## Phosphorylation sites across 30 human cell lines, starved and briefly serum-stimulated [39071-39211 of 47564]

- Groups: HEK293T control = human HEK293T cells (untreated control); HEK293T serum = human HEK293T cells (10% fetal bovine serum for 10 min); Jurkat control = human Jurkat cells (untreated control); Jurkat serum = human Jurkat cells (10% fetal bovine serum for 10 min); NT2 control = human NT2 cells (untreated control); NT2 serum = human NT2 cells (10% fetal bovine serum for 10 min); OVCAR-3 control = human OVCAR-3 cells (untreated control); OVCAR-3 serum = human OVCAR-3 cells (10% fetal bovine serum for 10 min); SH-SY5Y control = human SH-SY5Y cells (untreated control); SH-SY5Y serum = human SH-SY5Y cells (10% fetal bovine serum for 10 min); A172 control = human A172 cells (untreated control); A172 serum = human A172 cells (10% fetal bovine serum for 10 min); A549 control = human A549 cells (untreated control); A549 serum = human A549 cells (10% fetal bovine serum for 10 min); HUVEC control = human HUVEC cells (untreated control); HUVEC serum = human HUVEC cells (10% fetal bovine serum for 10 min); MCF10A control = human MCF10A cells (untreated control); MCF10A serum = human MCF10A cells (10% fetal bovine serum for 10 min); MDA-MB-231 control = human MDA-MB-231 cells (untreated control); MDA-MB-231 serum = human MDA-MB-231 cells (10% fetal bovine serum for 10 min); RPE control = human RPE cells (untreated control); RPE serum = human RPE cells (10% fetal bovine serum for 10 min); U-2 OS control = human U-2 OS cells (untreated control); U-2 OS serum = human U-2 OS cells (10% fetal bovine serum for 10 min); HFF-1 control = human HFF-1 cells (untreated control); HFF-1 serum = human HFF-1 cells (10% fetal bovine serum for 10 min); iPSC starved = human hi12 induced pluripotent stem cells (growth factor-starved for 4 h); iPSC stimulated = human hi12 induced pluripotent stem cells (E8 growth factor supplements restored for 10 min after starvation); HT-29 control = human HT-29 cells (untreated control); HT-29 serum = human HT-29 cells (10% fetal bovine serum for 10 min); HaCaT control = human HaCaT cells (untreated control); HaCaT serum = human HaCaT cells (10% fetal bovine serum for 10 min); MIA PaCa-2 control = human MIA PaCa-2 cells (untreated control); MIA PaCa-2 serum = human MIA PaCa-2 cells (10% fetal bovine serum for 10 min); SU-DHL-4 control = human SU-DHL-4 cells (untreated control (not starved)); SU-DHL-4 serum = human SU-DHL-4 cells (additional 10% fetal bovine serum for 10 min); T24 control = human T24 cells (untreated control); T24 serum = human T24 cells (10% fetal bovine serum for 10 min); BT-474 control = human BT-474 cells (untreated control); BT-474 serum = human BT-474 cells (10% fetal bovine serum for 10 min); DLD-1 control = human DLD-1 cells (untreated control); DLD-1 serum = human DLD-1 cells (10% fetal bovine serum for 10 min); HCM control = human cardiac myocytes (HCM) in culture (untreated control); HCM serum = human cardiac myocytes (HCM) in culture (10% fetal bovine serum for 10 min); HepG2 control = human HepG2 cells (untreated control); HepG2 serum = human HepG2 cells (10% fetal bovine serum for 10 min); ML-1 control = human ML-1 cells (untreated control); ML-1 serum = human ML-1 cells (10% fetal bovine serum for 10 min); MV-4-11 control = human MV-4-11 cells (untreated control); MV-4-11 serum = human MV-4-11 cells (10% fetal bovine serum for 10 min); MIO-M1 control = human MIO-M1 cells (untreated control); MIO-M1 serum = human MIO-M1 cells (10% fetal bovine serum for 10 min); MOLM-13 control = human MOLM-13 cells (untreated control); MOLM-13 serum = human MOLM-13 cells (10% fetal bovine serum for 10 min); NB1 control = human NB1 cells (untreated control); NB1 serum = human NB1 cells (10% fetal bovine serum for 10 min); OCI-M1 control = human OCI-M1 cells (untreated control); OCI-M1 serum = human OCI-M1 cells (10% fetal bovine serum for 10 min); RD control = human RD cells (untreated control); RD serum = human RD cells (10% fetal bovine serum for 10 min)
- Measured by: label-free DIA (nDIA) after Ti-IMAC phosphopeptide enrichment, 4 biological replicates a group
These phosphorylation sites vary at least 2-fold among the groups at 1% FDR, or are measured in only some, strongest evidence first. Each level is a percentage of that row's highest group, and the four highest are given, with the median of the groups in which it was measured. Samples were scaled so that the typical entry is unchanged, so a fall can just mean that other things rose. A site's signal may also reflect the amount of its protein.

- FKBP15 S795 – FK506-binding protein 15 [Q5T1M5]; iPSC stimulated (100), iPSC starved (99), Jurkat serum (21), Jurkat control (10)
- SIK3 S1058 – Serine/threonine-protein kinase SIK3 [Q9Y2K2]; NB1 control (100), MDA-MB-231 serum (52), MDA-MB-231 control (44), SH-SY5Y control (43), median of 16 (11)
- PBRM1 S13 – Protein polybromo-1 [Q86U86]; SH-SY5Y serum (100), NB1 control (39), SH-SY5Y control (5), NB1 serum (4), median of 8 (3)
- GPRIN1 S18 – G protein-regulated inducer of neurite outgrowth 1 [Q7Z2K8]; NB1 control (100), NB1 serum (89), T24 control (26), T24 serum (15)
- GPRIN2 S266 – G protein-regulated inducer of neurite outgrowth 2 [O60269]; A549 serum (100), DLD-1 control (90), A549 control (90), DLD-1 serum (72), median of 6 (72)
- SRGAP3 S195 – SLIT-ROBO Rho GTPase-activating protein 3 [O43295]; MCF10A serum (100), MCF10A control (61), MV-4-11 serum (23), MV-4-11 control (16), median of 8 (16)
- SYNE2 Y6487 – Nesprin-2 [Q8WXH0]; BT-474 serum (100), BT-474 control (3)
- ZAP70 Y492 – Tyrosine-protein kinase ZAP-70 [P43403]; Jurkat serum (100), Jurkat control (4)
- MCRIP1 T16 – Mapk-regulated corepressor-interacting protein 1 [C9JLW8]; Jurkat serum (100), Jurkat control (3)
- DENND4C S1340 – DENN domain-containing protein 4C [Q5VZ89]; T24 serum (100), HEK293T control (93), NT2 serum (47), MOLM-13 serum (27), median of 8 (22)
- SOWAHB S566 – Ankyrin repeat domain-containing protein SOWAHB [A6NEL2]; OVCAR-3 control (100), DLD-1 serum (77), OVCAR-3 serum (75), DLD-1 control (2)
- OSBPL1A T449 – Oxysterol-binding protein-related protein 1 [Q9BXW6]; MIA PaCa-2 control (100), MIA PaCa-2 serum (98), RPE control (3), RPE serum (3)
- MARK2 S505 – Serine/threonine-protein kinase MARK2 [Q7KZI7]; HT-29 control (100), BT-474 control (59), MCF10A control (33), HT-29 serum (30), median of 8 (10)
- C15orf39 S208 – Uncharacterized protein C15orf39 [Q6ZRI6]; MV-4-11 control (100), MV-4-11 serum (96), OCI-M1 control (52), OCI-M1 serum (51), median of 10 (49)
- CCDC120 S283 – Coiled-coil domain-containing protein 120 [Q96HB5]; OVCAR-3 serum (100), OVCAR-3 control (86), HT-29 control (14), HT-29 serum (10)
- HECW1 S937 – E3 ubiquitin-protein ligase HECW1 [Q76N89]; HFF-1 serum (100), HFF-1 control (59), A172 serum (14), MIO-M1 serum (11), median of 6 (11)
- ZNF593 S98 – Zinc finger protein 593 [O00488]; OCI-M1 control (100), OCI-M1 serum (77), MOLM-13 control (51), ML-1 control (22), median of 6 (22)
- OTP S3 – Homeobox protein orthopedia [Q5XKR4]; T24 serum (100), T24 control (86), RPE serum (45), HCM serum (40), median of 10 (28)
- TLK2 T140 – Serine/threonine-protein kinase tousled-like 2 [Q86UE8]; SH-SY5Y serum (100), A549 serum (87), SH-SY5Y control (66), U-2 OS serum (53), median of 16 (30)
- PRTG S1059 – Protogenin [Q2VWP7]; HepG2 control (100), HepG2 serum (85), NT2 serum (21), NT2 control (12)
- NEXN S162 – Nexilin [Q0ZGT2]; HUVEC serum (100), HUVEC control (3)
- TRAPPC1 S132 – Trafficking protein particle complex subunit 1 [Q9Y5R8]; BT-474 control (100), BT-474 serum (94), HEK293T control (81), HEK293T serum (64), median of 8 (19)
- ORC1 S384 – Origin recognition complex subunit 1 [Q13415]; SU-DHL-4 control (100), iPSC starved (97), NT2 control (84), SU-DHL-4 serum (72), median of 12 (23)
- PCLO S3686 – Protein piccolo [Q9Y6V0]; NB1 control (100), NB1 serum (74), SH-SY5Y control (17), SH-SY5Y serum (8)
- ODF2 S697 and/or T705 – Outer dense fiber protein 2 [Q5BJF6]; Jurkat serum (100), HFF-1 control (92), Jurkat control (85), HFF-1 serum (79), median of 6 (79)
- LMNA S651 – Prelamin-A/C [P02545]; NT2 control (100), NT2 serum (91), SH-SY5Y control (10), SH-SY5Y serum (7)
- GORASP2 S99 – Golgi reassembly-stacking protein 2 [Q9H8Y8]; RD control (100), HepG2 control (81), ML-1 control (80), HCM serum (47), median of 14 (19)
- NMD3 S25 – 60S ribosomal export protein NMD3 [Q96D46]; MOLM-13 control (100), RD control (40), OCI-M1 control (17), MOLM-13 serum (14), median of 6 (14)
- APC2 S2101 – Adenomatous polyposis coli protein 2 [O95996]; NB1 control (100), SH-SY5Y control (93), SH-SY5Y serum (75), NB1 serum (58), median of 6 (58)
- FSD1 S324 – Fibronectin type III and SPRY domain-containing protein 1 [Q9BTV5]; SH-SY5Y serum (100), SH-SY5Y control (91), NB1 control (56), NB1 serum (49), median of 6 (49)
- PRRC2A S114 – Protein PRRC2A [P48634]; HEK293T control (100), HEK293T serum (66), NB1 control (65), OCI-M1 serum (43), median of 22 (23)
- VCPIP1 S204 – Deubiquitinating protein VCPIP1 [Q96JH7]; SU-DHL-4 control (100), SU-DHL-4 serum (86), MOLM-13 serum (48), Jurkat control (18), median of 6 (18)
- CIT S1328 – Citron Rho-interacting kinase [O14578]; HaCaT control (100), ML-1 control (86), HepG2 control (38), HaCaT serum (37), median of 6 (37)
- XRCC5 S191 – X-ray repair cross-complementing protein 5 [P13010]; Jurkat control (100), SU-DHL-4 serum (61), Jurkat serum (37), MOLM-13 serum (21), median of 6 (21)
- CNOT2 Y76 – CCR4-NOT transcription complex subunit 2 [Q9NZN8]; MCF10A serum (100), HUVEC serum (75), HUVEC control (39), HepG2 serum (37), median of 10 (20)
- INTS9 S56 – Integrator complex subunit 9 [Q9NV88]; HCM control (100), HCM serum (56), HUVEC serum (25), HUVEC control (7)
- DIP2B S201 – Disco-interacting protein 2 homolog B [Q9P265]; MCF10A serum (100), DLD-1 control (86), MIO-M1 control (65), OCI-M1 control (60), median of 18 (44)
- GOPC S86 – Golgi-associated PDZ and coiled-coil motif-containing protein [Q9HD26]; HaCaT control (100), HaCaT serum (75), MDA-MB-231 serum (30), MIO-M1 serum (29), median of 6 (29)
- MOV10 S992 – Helicase MOV-10 [Q9HCE1]; ML-1 serum (100), MCF10A serum (92), ML-1 control (53), RD serum (51), median of 10 (29)
- MCM7 S549 – DNA replication licensing factor MCM7 [P33993]; SH-SY5Y serum (100), SH-SY5Y control (60), NT2 control (59), NT2 serum (36), median of 8 (26)
- CISD2 T106 – CDGSH iron-sulfur domain-containing protein 2 [Q8N5K1]; HCM control (100), NB1 control (78), NB1 serum (70), HUVEC serum (51), median of 20 (31)
- MAP3K2 T337 – Mitogen-activated protein kinase kinase kinase 2 [Q9Y2U5]; ML-1 serum (100), ML-1 control (93), HCM serum (55), MV-4-11 control (53), median of 20 (29)
- CCDC88C S1825 – Protein Daple [Q9P219]; NT2 serum (100), NT2 control (68), OVCAR-3 control (32), OVCAR-3 serum (5)
- XKR7 S459 – XK-related protein 7 [Q5GH72]; NB1 control (100), NB1 serum (86), SH-SY5Y control (12), SH-SY5Y serum (6)
- SOX9 S33 – Transcription factor SOX-9 [P48436]; HCM control (100), HCM serum (2)
- NSMCE4A S32 – Non-structural maintenance of chromosomes element 4 homolog A [Q9NXX6]; SU-DHL-4 serum (100), SU-DHL-4 control (83), Jurkat control (60), HEK293T control (55), median of 14 (20)
- DDX20 S47 – Probable ATP-dependent RNA helicase DDX20 [Q9UHI6]; Jurkat control (100), SH-SY5Y serum (18), SH-SY5Y control (16), Jurkat serum (2)
- LAD1 T429 – Ladinin-1 [O00515]; HepG2 serum (100), HepG2 control (71), iPSC stimulated (29), BT-474 serum (20), median of 8 (13)
- SMG9 T64 – Nonsense-mediated mRNA decay factor SMG9 [Q9H0W8]; HT-29 serum (100), HT-29 control (100), A549 serum (57), A549 control (42), median of 8 (20)
- DOCK7 S910 – Dedicator of cytokinesis protein 7 [Q96N67]; Jurkat control (100), Jurkat serum (3)
- PLEKHA5 T476 – Pleckstrin homology domain-containing family A member 5 [Q9HAU0]; T24 control (100), iPSC stimulated (57), HT-29 serum (40), HT-29 control (36), median of 10 (24)
- TSC22D2 S231 – TSC22 domain family protein 2 [O75157]; RPE control (100), RPE serum (3)
- SMPD4 S551 – Sphingomyelin phosphodiesterase 4 [Q9NXE4]; HepG2 serum (100), HepG2 control (3)
- MFN1 S302 – Mitofusin-1 [Q8IWA4]; MIO-M1 serum (100), ML-1 serum (19), ML-1 control (6), MIO-M1 control (5)
- CHD6 S1723 – Chromodomain-helicase-DNA-binding protein 6 [Q8TD26]; HepG2 control (100), HepG2 serum (73), OCI-M1 control (32), OCI-M1 serum (29), median of 14 (17)
- TAB1 S16 – TGF-beta-activated kinase 1 and MAP3K7-binding protein 1 [Q15750]; HCM control (100), HCM serum (38), HEK293T control (36), BT-474 serum (16), median of 6 (16)
- FASN S1221 – Fatty acid synthase [P49327]; MOLM-13 control (100), MOLM-13 serum (84), MV-4-11 serum (36), OCI-M1 serum (29), median of 14 (15)
- MED1 S1251 – Mediator of RNA polymerase II transcription subunit 1 [Q15648]; Jurkat control (100), Jurkat serum (50), BT-474 serum (8), BT-474 control (3)
- KMT2B S510 – Histone-lysine N-methyltransferase 2B [Q9UMN6]; U-2 OS serum (100), MV-4-11 serum (84), NB1 serum (80), MV-4-11 control (74), median of 10 (39)
- KLF16 S242 – Krueppel-like factor 16 [Q9BXK1]; MIA PaCa-2 serum (100), A549 serum (72), A549 control (63), SH-SY5Y serum (62), median of 18 (37)
- C6orf132 T96 – Uncharacterized protein C6orf132 [Q5T0Z8]; OVCAR-3 serum (100), OVCAR-3 control (3)
- PXMP2 S66 – Peroxisomal membrane protein 2 [Q9NR77]; HCM control (100), HCM serum (83), T24 control (26), T24 serum (22), median of 6 (22)
- SYNPO2 S378 – Synaptopodin-2 [Q9UMS6]; SH-SY5Y control (100), SH-SY5Y serum (86), HCM serum (56), HCM control (45), median of 6 (45)
- BCL9 T296 – B-cell CLL/lymphoma 9 protein [O00512]; RD control (100), RD serum (82), ML-1 serum (9), ML-1 control (5)
- FBRSL1 T1020 – Fibrosin-1-like protein [Q9HCM7]; BT-474 serum (100), RD control (72), BT-474 control (42), OVCAR-3 control (30), median of 8 (27)
- BLM T508 – RecQ-like DNA helicase BLM [P54132]; MOLM-13 serum (100), MOLM-13 control (85), MV-4-11 serum (73), MV-4-11 control (57), median of 12 (26)
- DNM3 T781 – Dynamin-3 [Q9UQ16]; OVCAR-3 serum (100), HFF-1 serum (68), OVCAR-3 control (40), ML-1 serum (12), median of 6 (12)
- RIMS1 S357 – Regulating synaptic membrane exocytosis protein 1 [Q86UR5]; NB1 control (100), SH-SY5Y serum (92), SH-SY5Y control (92), NB1 serum (84), median of 12 (76)
- CHD8 S296 – Chromodomain-helicase-DNA-binding protein 8 [Q9HCK8]; OCI-M1 control (100), iPSC stimulated (79), OCI-M1 serum (55), OVCAR-3 control (30), median of 10 (28)
- AMPD2 S80 – AMP deaminase 2 [Q01433]; HEK293T control (100), HaCaT serum (76), HaCaT control (45), MIA PaCa-2 control (40), median of 14 (24)
- MAP7 S20 – Ensconsin [Q14244]; BT-474 serum (100), BT-474 control (67), A549 serum (20), DLD-1 control (11), median of 6 (11)
- PKP2 S71 – Plakophilin-2 [Q99959]; T24 control (100), HaCaT control (75), OVCAR-3 control (73), MCF10A serum (51), median of 10 (38)
- DOCK5 T1814 – Dedicator of cytokinesis protein 5 [Q9H7D0]; A549 serum (100), A549 control (33), HaCaT serum (29), MCF10A control (23), median of 6 (23)
- RGS3 S965 – Regulator of G-protein signaling 3 [P49796]; SU-DHL-4 control (100), SU-DHL-4 serum (92), MIO-M1 serum (23), MIO-M1 control (21), median of 6 (21)
- EHHADH S721 – Peroxisomal bifunctional enzyme [Q08426]; DLD-1 serum (100), HT-29 serum (44), HT-29 control (37), OCI-M1 control (17), median of 8 (17)
- ARRDC1-AS1 S74 – Uncharacterized protein ARRDC1-AS1 [Q9H2J1]; U-2 OS serum (100), DLD-1 serum (51), OVCAR-3 serum (36), A172 serum (32), median of 16 (19)
- EIF2D Y385 – Eukaryotic translation initiation factor 2D [P41214]; DLD-1 control (100), MDA-MB-231 serum (80), MDA-MB-231 control (75), DLD-1 serum (60), median of 6 (60)
- ZNF467 S14 – Zinc finger protein 467 [Q7Z7K2]; HaCaT control (100), U-2 OS control (23), U-2 OS serum (8), HaCaT serum (5)
- CCAR2 S687 – Cell cycle and apoptosis regulator protein 2 [Q8N163]; Jurkat control (100), ML-1 control (80), MOLM-13 serum (78), MOLM-13 control (78), median of 22 (56)
- NACA S917 – Nascent polypeptide-associated complex subunit alpha, muscle-specific form [E9PAV3]; RD serum (100), RD control (100), NB1 control (15), NB1 serum (11)
- ID2 T27 – DNA-binding protein inhibitor ID-2 [Q02363]; MIO-M1 control (100), HepG2 serum (90), MV-4-11 serum (78), HepG2 control (76), median of 6 (76)
- EPHA2 T883 – Ephrin type-A receptor 2 [P29317]; MIA PaCa-2 control (100), MIA PaCa-2 serum (92), MDA-MB-231 control (67), HepG2 control (48), median of 14 (24)
- SH3PXD2A S985 – SH3 and PX domain-containing protein 2A [Q5TCZ1]; OCI-M1 control (100), U-2 OS control (23), MDA-MB-231 serum (21), HEK293T control (18), median of 8 (14)
- CCDC97 S264 – Coiled-coil domain-containing protein 97 [Q96F63]; SH-SY5Y serum (100), HEK293T control (79), Jurkat control (66), MOLM-13 serum (43), median of 16 (24)
- PPM1D S54 – Protein phosphatase 1D [O15297]; SH-SY5Y serum (100), NB1 serum (99), MV-4-11 control (84), MV-4-11 serum (41), median of 10 (32)
- MTUS1 S1264 – Microtubule-associated tumor suppressor 1 [Q9ULD2]; A549 control (100), A549 serum (80), OVCAR-3 control (64), OVCAR-3 serum (49), median of 6 (49)
- HSPA8 S340 – Heat shock cognate 71 kDa protein [P11142]; Jurkat control (100), MV-4-11 serum (71), MV-4-11 control (67), MOLM-13 serum (58), median of 10 (38)
- SNX9 Y56 – Sorting nexin-9 [Q9Y5X1]; MCF10A serum (100), MCF10A control (6), HCM serum (6), HCM control (3)
- IKBKB S670 – Inhibitor of nuclear factor kappa-B kinase subunit beta [O14920]; A172 control (100), A172 serum (58), SH-SY5Y serum (56), HUVEC serum (53), median of 6 (53)
- FBXO30 S213 – F-box only protein 30 [Q8TB52]; iPSC stimulated (100), iPSC starved (76), DLD-1 control (24), DLD-1 serum (2)
- CEP128 S86 – Centrosomal protein of 128 kDa [Q6ZU80]; SH-SY5Y serum (100), SH-SY5Y control (68), HEK293T serum (43), HEK293T control (15)
- PLEKHA6 S1024 – Pleckstrin homology domain-containing family A member 6 [Q9Y2H5]; BT-474 control (100), BT-474 serum (14), MIO-M1 serum (6), MIO-M1 control (5)
- ANAPC1 S317 – Anaphase-promoting complex subunit 1 [Q9H1A4]; Jurkat serum (100), Jurkat control (89), OCI-M1 control (76), OCI-M1 serum (62), median of 8 (51)
- NPAT S539 – Protein NPAT [Q14207]; HEK293T serum (100), NT2 serum (20), HEK293T control (4), NT2 control (3)
- NAV3 S1207 – Neuron navigator 3 [Q8IVL0]; MV-4-11 control (100), MV-4-11 serum (97), HFF-1 control (57), HFF-1 serum (30), median of 6 (30)
- DNTTIP2 S21 – Deoxynucleotidyltransferase terminal-interacting protein 2 [Q5QJE6]; OVCAR-3 control (100), HEK293T control (70), Jurkat control (69), OVCAR-3 serum (62), median of 10 (33)
- AHNAK2 S3178 – Protein AHNAK2 [Q8IVF2]; MCF10A serum (100), MCF10A control (3)
- RNPC3 S381 – RNA-binding region-containing protein 3 [Q96LT9]; SU-DHL-4 serum (100), OCI-M1 serum (67), SU-DHL-4 control (62), Jurkat serum (59), median of 26 (28)
- SRPRB T220 – Signal recognition particle receptor subunit beta [Q9Y5M8]; HEK293T serum (100), NT2 control (95), DLD-1 serum (51), NT2 serum (50), median of 6 (50)
- AMOTL2 S54 – Angiomotin-like protein 2 [Q9Y2J4]; NT2 control (100), MDA-MB-231 control (98), NT2 serum (79), A172 serum (34), median of 8 (32)
- MAST2 S921 – Microtubule-associated serine/threonine-protein kinase 2 [Q6P0Q8]; HUVEC control (100), HUVEC serum (3)
- INCENP T807 – Inner centromere protein [Q9NQS7]; BT-474 control (100), Jurkat serum (80), Jurkat control (51), BT-474 serum (6)
- CGNL1 S298 – Cingulin-like protein 1 [Q0VF96]; HUVEC serum (100), MIO-M1 control (73), MIO-M1 serum (4), HUVEC control (4)
- LRP4 S1417 – Low-density lipoprotein receptor-related protein 4 [O75096]; ML-1 serum (100), ML-1 control (5)
- DDX3Y S150 – ATP-dependent RNA helicase DDX3Y [O15523]; SU-DHL-4 serum (100), MOLM-13 serum (77), SU-DHL-4 control (71), MOLM-13 control (58), median of 8 (44)
- FLNC S2036 – Filamin-C [Q14315]; MIO-M1 control (100), MIO-M1 serum (84), MDA-MB-231 control (56), RPE control (43), median of 6 (43)
- MIS18BP1 S142 – Mis18-binding protein 1 [Q6P0N0]; HaCaT serum (100), HaCaT control (59), NT2 serum (40), NT2 control (32), median of 18 (22)
- CLSPN S1129 – Claspin [Q9HAW4]; SH-SY5Y serum (100), NT2 serum (83), U-2 OS control (50), HEK293T serum (44), median of 14 (13)
- CRYBG3 S1849 – Very large A-kinase anchor protein [Q68DQ2]; NB1 control (100), NB1 serum (83), MIO-M1 serum (14), MIO-M1 control (11)
- PRKCB S11 – Protein kinase C beta type [P05771]; Jurkat control (100), Jurkat serum (79), SU-DHL-4 serum (54), OCI-M1 control (48), median of 10 (38)
- WDFY2 S23 – WD repeat and FYVE domain-containing protein 2 [Q96P53]; OCI-M1 control (100), OCI-M1 serum (89), SU-DHL-4 control (83), SU-DHL-4 serum (73), median of 10 (32)
- IRX3 S386 – Iroquois-class homeodomain protein IRX-3 [P78415]; MV-4-11 serum (100), MV-4-11 control (82), MCF10A serum (13), MCF10A control (11)
- DENND2B T87 – DENN domain-containing protein 2B [P78524]; OVCAR-3 serum (100), A172 serum (78), OVCAR-3 control (74), A172 control (65), median of 8 (46)
- LIMK1 S337 – LIM domain kinase 1 [P53667]; SU-DHL-4 control (100), SU-DHL-4 serum (29), RD serum (8), RD control (8)
- MDM1 S648 – Nuclear protein MDM1 [Q8TC05]; NB1 control (100), SU-DHL-4 control (63), NB1 serum (50), SU-DHL-4 serum (50), median of 6 (50)
- PARK7 S57 – Parkinson disease protein 7 [Q99497]; SH-SY5Y serum (100), SH-SY5Y control (36), ML-1 control (29), OCI-M1 serum (20), median of 8 (20)
- SH3BP4 S264 – SH3 domain-binding protein 4 [Q9P0V3]; A172 control (100), HFF-1 control (99), A172 serum (90), NB1 control (68), median of 8 (61)
- BCAS3 S893 – BCAS3 microtubule associated cell migration factor [Q9H6U6]; A549 control (100), T24 control (51), MIA PaCa-2 serum (31), A549 serum (14), median of 6 (14)
- PTPN12 S551 – Tyrosine-protein phosphatase non-receptor type 12 [Q05209]; iPSC stimulated (100), A549 control (51), A549 serum (49), SH-SY5Y control (33), median of 10 (13)
- IRF2 S148 – Interferon regulatory factor 2 [P14316]; MV-4-11 control (100), MV-4-11 serum (95), T24 serum (43), OCI-M1 control (18), median of 6 (18)
- FANCD2 S1257 – Fanconi anemia group D2 protein [Q9BXW9]; SU-DHL-4 serum (100), SU-DHL-4 control (93), RD serum (62), iPSC starved (61), median of 12 (57)
- SNX2 S97 – Sorting nexin-2 [O60749]; HUVEC serum (100), HUVEC control (79), A172 control (35), A172 serum (14), median of 6 (14)
- NSD1 T1514 – Histone-lysine N-methyltransferase, H3 lysine-36 specific [Q96L73]; HUVEC serum (100), T24 control (69), T24 serum (12), HUVEC control (3)
- PRAM1 S358 – PML-RARA-regulated adapter molecule 1 [Q96QH2]; MOLM-13 control (100), MOLM-13 serum (90), MV-4-11 control (23), MV-4-11 serum (15)
- ILF3 S840 – Interleukin enhancer-binding factor 3 [Q12906]; OCI-M1 control (100), OVCAR-3 serum (88), OCI-M1 serum (76), RD serum (57), median of 8 (48)
- KIRREL1 T563 – Kin of IRRE-like protein 1 [Q96J84]; HCM serum (100), HCM control (79), MIO-M1 serum (65), MIO-M1 control (58), median of 12 (35)
- NHSL3 T259 – NHS-like protein 3 [Q9P206]; U-2 OS control (100), BT-474 control (43), RPE serum (42), U-2 OS serum (33), median of 8 (26)
- SRSF5 S120 – Serine/arginine-rich splicing factor 5 [Q13243]; Jurkat control (100), Jurkat serum (82), SU-DHL-4 control (17), SU-DHL-4 serum (15)
- CDC37 S111 – Hsp90 co-chaperone Cdc37 [Q16543]; HCM serum (100), HCM control (91), MV-4-11 serum (73), Jurkat control (60), median of 10 (38)
- RNF213 S4686 – E3 ubiquitin-protein ligase RNF213 [Q63HN8]; OCI-M1 control (100), OCI-M1 serum (76), MOLM-13 serum (10), MOLM-13 control (9)
- FAM53B S266 – Protein FAM53B [Q14153]; SU-DHL-4 control (100), SU-DHL-4 serum (89), MV-4-11 control (46), MV-4-11 serum (26), median of 8 (16)
- ARHGEF1 T655 – Rho guanine nucleotide exchange factor 1 [Q92888]; MOLM-13 serum (100), MOLM-13 control (54), SU-DHL-4 control (54), SU-DHL-4 serum (26), median of 6 (26)
- ACOT8 S315 – Acyl-coenzyme A thioesterase 8 [O14734]; HCM control (100), RD serum (87), HCM serum (60), RD control (5)
- ZNF669 S245 – Zinc finger protein 669 [Q96BR6]; BT-474 serum (100), BT-474 control (96), NT2 serum (64), NT2 control (5)
- NECTIN4 S462 – Nectin-4 [Q96NY8]; HaCaT serum (100), MCF10A serum (62), HaCaT control (32), BT-474 serum (25), median of 8 (19)
- NRBP2 S361 – Nuclear receptor-binding protein 2 [Q9NSY0]; RPE serum (100), HUVEC serum (60), HUVEC control (59), RPE control (5)
- BPTF T1829 – Nucleosome-remodeling factor subunit BPTF [Q12830]; T24 control (100), Jurkat serum (87), T24 serum (7), Jurkat control (6)
- STK11IP S389 – Serine/threonine-protein kinase 11-interacting protein [Q8N1F8]; T24 serum (100), Jurkat control (90), SU-DHL-4 serum (88), OVCAR-3 serum (87), median of 14 (61)
- DDX50 S463 – ATP-dependent RNA helicase DDX50 [Q9BQ39]; U-2 OS control (100), U-2 OS serum (85), SU-DHL-4 control (77), BT-474 serum (55), median of 10 (40)
- HLA-F S340 – HLA class I histocompatibility antigen, alpha chain F [P30511]; T24 serum (100), HaCaT serum (70), T24 control (69), HaCaT control (49), median of 6 (49)
- RAPGEF1 S375 – Rap guanine nucleotide exchange factor 1 [Q13905]; iPSC starved (100), iPSC stimulated (3)